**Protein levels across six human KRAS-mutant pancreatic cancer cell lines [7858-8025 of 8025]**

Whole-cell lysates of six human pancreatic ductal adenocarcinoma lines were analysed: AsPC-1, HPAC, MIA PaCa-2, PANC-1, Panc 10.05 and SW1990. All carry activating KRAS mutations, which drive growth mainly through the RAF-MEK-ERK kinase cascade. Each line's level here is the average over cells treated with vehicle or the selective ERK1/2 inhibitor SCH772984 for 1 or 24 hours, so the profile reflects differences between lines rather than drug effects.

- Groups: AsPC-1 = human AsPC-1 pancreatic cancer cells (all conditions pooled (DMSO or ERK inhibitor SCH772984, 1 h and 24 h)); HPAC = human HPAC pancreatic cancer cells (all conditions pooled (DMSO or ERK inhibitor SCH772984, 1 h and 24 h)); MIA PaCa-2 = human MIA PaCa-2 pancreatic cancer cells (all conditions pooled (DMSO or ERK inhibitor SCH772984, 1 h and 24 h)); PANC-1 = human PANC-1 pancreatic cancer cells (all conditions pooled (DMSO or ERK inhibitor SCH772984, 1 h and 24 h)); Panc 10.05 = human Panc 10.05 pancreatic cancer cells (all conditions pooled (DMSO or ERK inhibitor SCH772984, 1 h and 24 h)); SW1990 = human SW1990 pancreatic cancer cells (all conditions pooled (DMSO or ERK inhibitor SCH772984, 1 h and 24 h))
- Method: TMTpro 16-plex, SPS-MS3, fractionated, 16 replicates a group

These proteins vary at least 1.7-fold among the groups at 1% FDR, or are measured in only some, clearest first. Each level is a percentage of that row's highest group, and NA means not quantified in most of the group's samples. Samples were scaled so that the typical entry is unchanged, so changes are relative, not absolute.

| gene name | protein id | AsPC-1 | HPAC | MIA PaCa-2 | PANC-1 | Panc 10.05 | SW1990 |
| --- | --- | --- | --- | --- | --- | --- | --- |
| UBAP2 | Q5T6F2 | 76 | 79 | 59 | 100 | 71 | 56 |
| PCLAF | Q15004 | 23 | 44 | 100 | 79 | 40 | 30 |
| EPHB6 | O15197 | NA | 100 | NA | NA | NA | 39 |
| ZNF618 | Q5T7W0 | NA | 56 | 48 | NA | NA | 100 |
| APP | P05067 | 62 | 100 | 73 | 61 | 79 | 48 |
| ZNF580 | Q9UK33 | NA | NA | NA | 40 | NA | 100 |
| TGDS | O95455 | NA | 40 | NA | NA | NA | 100 |
| EMB | Q6PCB8 | NA | 100 | NA | 91 | 61 | 56 |
| MPZL2 | O60487 | NA | 100 | NA | NA | 47 | NA |
| GCNT3 | O95395 | 100 | NA | 38 | NA | NA | NA |
| RPL30 | P62888 | 100 | 55 | 53 | 65 | 64 | 71 |
| DUT | P33316 | 57 | 61 | 43 | 58 | 100 | 62 |
| OSBPL7 | Q9BZF2 | 39 | NA | NA | NA | NA | 100 |
| RUSC2 | Q8N2Y8 | NA | NA | NA | 100 | NA | 38 |
| KAT5 | Q92993 | 100 | 93 | 70 | 55 | NA | 93 |
| SMPD1 | P17405 | 100 | NA | NA | 38 | NA | NA |
| PDE3B | Q13370 | NA | NA | NA | 100 | 45 | NA |
| CCNB1 | P14635 | 35 | 100 | 61 | 85 | 42 | 75 |
| AFF1 | P51825 | 100 | 93 | 66 | 75 | NA | 47 |
| PHLPP2 | Q6ZVD8 | 100 | NA | 40 | NA | NA | NA |
| HMMR | O75330 | 64 | 38 | 100 | 53 | 70 | 78 |
| MCM6 | Q14566 | 63 | 82 | 73 | 60 | 100 | 56 |
| ORAI1 | Q96D31 | 68 | 67 | 50 | 100 | NA | NA |
| MRPS9 | P82933 | 84 | 89 | 100 | 68 | 73 | 56 |
| ZHX3 | Q9H4I2 | NA | NA | 100 | NA | 50 | 72 |
| HGFAC | Q04756 | 37 | 100 | NA | NA | 43 | 47 |
| POLE3 | Q9NRF9 | 58 | 73 | 100 | 99 | 94 | 100 |
| DAPK1 | P53355 | NA | 100 | 41 | NA | NA | 70 |
| PIGA | P37287 | NA | NA | 100 | 81 | NA | 53 |
| RNF220 | Q5VTB9 | 51 | 44 | 52 | 100 | NA | 44 |
| HSD17B7 | P56937 | NA | 79 | 100 | 49 | 88 | 62 |
| SPATA33 | Q96N06 | NA | 100 | NA | NA | NA | 49 |
| RNF5 | Q99942 | NA | NA | 51 | 45 | NA | 100 |
| PLEK2 | Q9NYT0 | 52 | 100 | NA | NA | 38 | 77 |
| PLK2 | Q9NYY3 | 43 | NA | 100 | NA | NA | NA |
| ZNF417 | Q8TAU3 | NA | NA | 46 | NA | 100 | 85 |
| UHRF1 | Q96T88 | 41 | 95 | 100 | 49 | 90 | 92 |
| IFT122 | Q9HBG6 | NA | NA | 100 | 48 | NA | NA |
| NTSR1 | P30989 | 100 | NA | NA | 37 | NA | NA |
| ESAM | Q96AP7 | NA | 40 | NA | NA | NA | 100 |
| ACE | P12821 | NA | NA | 100 | NA | NA | 31 |
| EIF3F | O00303 | 62 | 67 | 57 | 81 | 100 | 63 |
| DNMT1 | P26358 | 46 | 78 | 100 | 82 | 81 | 95 |
| WASHC3 | Q9Y3C0 | 100 | 87 | 55 | 77 | 74 | 77 |
| JUN | P05412 | NA | 78 | 100 | 81 | 75 | 34 |
| PITPNC1 | Q9UKF7 | 100 | 54 | NA | 95 | NA | NA |
| PDE1C | Q14123 | 33 | NA | NA | NA | NA | 100 |
| RPS13 | P62277 | 74 | 66 | 83 | 100 | 79 | 53 |
| PBX1 | P40424 | 100 | 39 | NA | NA | NA | NA |
| RGS5 | O15539 | 38 | NA | 100 | NA | NA | NA |
| TMSB4X | P62328 | 54 | 100 | 42 | 47 | 39 | 89 |
| HSPB8 | Q9UJY1 | NA | NA | NA | 36 | 70 | 100 |
| KIF2B | Q8N4N8 | NA | 71 | NA | 48 | 73 | 100 |
| PRSS8 | Q16651 | NA | 35 | NA | NA | 100 | 48 |
| CLYBL | Q8N0X4 | NA | 46 | 100 | NA | NA | NA |
| SCNM1 | Q9BWG6 | NA | 100 | NA | NA | NA | 52 |
| EDAR | Q9UNE0 | 47 | 100 | NA | NA | NA | NA |
| MAML2 | Q8IZL2 | 56 | 48 | NA | NA | NA | 100 |
| ZEB1 | P37275 | NA | NA | 78 | 54 | NA | 100 |
| FABP3 | P05413 | 100 | NA | NA | NA | NA | 34 |
| MTFR2 | Q6P444 | NA | NA | NA | 41 | NA | 100 |
| DYNC2LI1 | Q8TCX1 | 100 | NA | 47 | NA | NA | NA |
| SLC4A11 | Q8NBS3 | 100 | NA | NA | 43 | NA | NA |
| S100A6 | P06703 | 56 | 100 | 55 | 99 | 62 | 70 |
| PRG4 | Q92954 | 48 | NA | 97 | NA | NA | 100 |
| USP35 | Q9P2H5 | NA | NA | NA | NA | 53 | 100 |
| KRR1 | Q13601 | 57 | 84 | 81 | 100 | 82 | 76 |
| NDST3/NDST4 | O95803 | NA | 100 | NA | 62 | NA | 28 |
| VSIG2 | Q96IQ7 | NA | 100 | NA | 30 | NA | NA |
| BAIAP2L2 | Q6UXY1 | 100 | NA | NA | NA | NA | 44 |
| MFSD1 | Q9H3U5 | 65 | 100 | NA | 52 | NA | 68 |
| TRIM22 | Q8IYM9 | 60 | NA | 45 | NA | 64 | 100 |
| STK16 | O75716 | 53 | NA | NA | 60 | NA | 100 |
| RAB11FIP2 | Q7L804 | NA | NA | 55 | 100 | NA | NA |
| OSCP1 | Q8WVF1 | NA | NA | 49 | 100 | NA | NA |
| IGFBP3 | P17936 | 65 | 100 | NA | NA | NA | 36 |
| CDH5 | P33151 | NA | NA | 39 | NA | NA | 100 |
| HLA-F | P30511 | NA | NA | NA | NA | 100 | 51 |
| TASP1 | Q9H6P5 | 47 | NA | NA | NA | NA | 100 |
| QPRT | Q15274 | 52 | NA | 42 | 100 | NA | NA |
| ANLN | Q9NQW6 | 49 | 50 | 44 | 100 | 49 | 92 |
| TRIM13 | O60858 | NA | 49 | NA | NA | NA | 100 |
| ZFYVE9 | O95405 | NA | 48 | 66 | NA | 100 | NA |
| PALD1 | Q9ULE6 | 57 | NA | 100 | NA | NA | NA |
| N4BP2 | Q86UW6 | NA | 100 | NA | 71 | NA | 52 |
| ETV3 | P41162 | NA | 79 | 100 | NA | NA | 47 |
| FBRSL1 | Q9HCM7 | NA | 100 | NA | NA | 57 | 58 |
| FOSL1 | P15407 | 81 | 41 | 34 | 51 | 100 | 47 |
| SPOP | O43791 | 100 | NA | 52 | NA | NA | 82 |
| PRSS21 | Q9Y6M0 | 100 | NA | NA | NA | NA | 43 |
| ABHD18 | Q0P651 | 51 | NA | NA | NA | NA | 100 |
| RIPK3 | Q9Y572 | 92 | 100 | NA | NA | NA | 51 |
| P2RY2 | P41231 | 47 | NA | NA | NA | NA | 100 |
| ALG8 | Q9BVK2 | 89 | 74 | 49 | 71 | 100 | 63 |
| MAFK | O60675 | 91 | NA | NA | 50 | NA | 100 |
| NUDT18 | Q6ZVK8 | 100 | NA | 42 | NA | NA | NA |
| SGSM3 | Q96HU1 | NA | 56 | NA | NA | NA | 100 |
| SDC4 | P31431 | 37 | 100 | 57 | 98 | 61 | 95 |
| ITGBL1 | O95965 | NA | 100 | NA | NA | NA | 52 |
| PEAR1 | Q5VY43 | 50 | NA | NA | NA | NA | 100 |
| WDFY2 | Q96P53 | NA | NA | NA | 49 | NA | 100 |
| GATA4 | P43694 | NA | NA | 47 | 85 | 100 | NA |
| PGAP4 | Q9BRR3 | NA | 100 | NA | NA | NA | 56 |
| IFNAR1 | P17181 | 100 | NA | 51 | NA | NA | NA |
| COPZ2 | Q9P299 | NA | NA | 50 | NA | NA | 100 |
| PLEKHM1 | Q9Y4G2 | 49 | 100 | 74 | NA | NA | NA |
| PTTG1 | O95997 | 82 | 40 | 98 | 100 | 87 | 57 |
| MANSC1 | Q9H8J5 | NA | 100 | NA | NA | 50 | NA |
| ARNT | P27540 | 100 | 59 | 59 | 57 | 78 | 71 |
| RRM2 | P31350 | 32 | 94 | 51 | 100 | 45 | 29 |
| SYVN1 | Q86TM6 | 100 | 68 | 61 | 53 | 91 | 66 |
| SUSD5 | O60279 | NA | NA | NA | 55 | NA | 100 |
| FOXM1 | Q08050 | NA | 100 | 43 | NA | NA | 72 |
| TOP2A | P11388 | 46 | 100 | 88 | 80 | 75 | 91 |
| IGF2 | P01344 | 100 | 57 | NA | 49 | 100 | 69 |
| CRCP | O75575 | NA | NA | NA | NA | 100 | 55 |
| RPGRIP1L | Q68CZ1 | NA | 100 | 44 | NA | NA | NA |
| SLC2A6 | Q9UGQ3 | 100 | 48 | NA | NA | NA | NA |
| CDK14 | O94921 | NA | 100 | NA | NA | NA | 53 |
| APOL6 | Q9BWW8 | NA | 47 | NA | NA | NA | 100 |
| AS3MT | Q9HBK9 | NA | NA | 54 | 100 | NA | NA |
| PCMTD1 | Q96MG8 | 57 | 100 | NA | NA | 84 | NA |
| PCDH1 | Q08174 | 81 | 100 | NA | NA | 57 | 74 |
| MND1 | Q9BWT6 | NA | 100 | 54 | 92 | NA | NA |
| TROAP | Q12815 | NA | 100 | NA | NA | NA | 54 |
| ZFYVE27 | Q5T4F4 | 56 | NA | NA | 100 | NA | NA |
| IFI6 | P09912 | NA | 100 | NA | NA | NA | 34 |
| DAB2 | P98082 | 48 | 100 | NA | NA | NA | NA |
| COL1A2 | P08123 | NA | NA | 75 | 100 | 57 | NA |
| STARD3NL | O95772 | NA | NA | 57 | 100 | NA | 79 |
| RAB15 | P59190 | NA | 100 | NA | NA | NA | 51 |
| SLC20A1 | Q8WUM9 | 68 | 96 | 60 | 55 | NA | 100 |
| APOL3 | O95236 | NA | NA | NA | 53 | NA | 100 |
| SUV39H1 | O43463 | NA | NA | 100 | 64 | 41 | NA |
| ITPRIPL2 | Q3MIP1 | 73 | NA | NA | 100 | 55 | 67 |
| BNIP3L | O60238 | NA | NA | 43 | NA | NA | 100 |
| FIRRM | Q9NSG2 | 52 | NA | 84 | NA | 100 | 67 |
| TPX2 | Q9ULW0 | 47 | 64 | 56 | 81 | 51 | 100 |
| EDEM1 | Q92611 | NA | 100 | NA | 42 | NA | 39 |
| DPY30 | Q9C005 | 91 | NA | 77 | NA | 100 | 50 |
| RNF145 | Q96MT1 | 100 | 81 | NA | NA | 51 | 66 |
| LDHD | Q86WU2 | 47 | NA | 100 | NA | NA | NA |
| GMPR | P36959 | NA | NA | NA | NA | 100 | 54 |
| XAF1 | Q6GPH4 | 81 | NA | NA | NA | 100 | 57 |
| TACSTD2 | P09758 | NA | 100 | NA | NA | 95 | 54 |
| SLBP | Q14493 | 40 | 100 | 68 | 59 | 91 | 79 |
| SLC2A3/SLC2A14 | P11169 | NA | NA | 100 | NA | NA | 53 |
| TRIM29 | Q14134 | NA | 100 | NA | NA | NA | 51 |
| SENP7 | Q9BQF6 | NA | NA | 100 | 93 | 84 | 55 |
| IGFBP4 | P22692 | 53 | 91 | NA | NA | NA | 100 |
| SPON1 | Q9HCB6 | 100 | NA | NA | NA | NA | 85 |
| LCP1 | P13796 | NA | NA | NA | NA | 74 | 100 |
| CST1 | P01037 | NA | 100 | NA | NA | NA | NA |
| TRPV2 | Q9Y5S1 | NA | NA | NA | 100 | NA | NA |
| TNS1 | Q9HBL0 | NA | NA | NA | NA | NA | 100 |
| NLRP2 | Q9NX02 | NA | 100 | NA | NA | NA | NA |
| USH1C | Q9Y6N9 | 100 | NA | NA | NA | NA | NA |
| WNT7B | P56706 | NA | 100 | NA | NA | NA | NA |
| LGALS2 | P05162 | 100 | NA | NA | NA | NA | NA |
| CES1 | P23141 | NA | NA | NA | 100 | NA | NA |
| VNN1 | O95497 | 100 | NA | NA | NA | NA | NA |
| PADI2 | Q9Y2J8 | NA | NA | NA | 100 | NA | NA |
| CALB1 | P05937 | NA | NA | NA | NA | NA | 100 |
| ANXA10 | Q9UJ72 | NA | 100 | NA | NA | NA | NA |
| MUC17 | Q685J3 | 100 | NA | NA | NA | NA | NA |
| MYO7B | Q6PIF6 | 100 | NA | NA | NA | NA | NA |
| ANKS4B | Q8N8V4 | 100 | NA | NA | NA | NA | NA |
| FZD8 | Q9H461 | NA | NA | 100 | NA | NA | NA |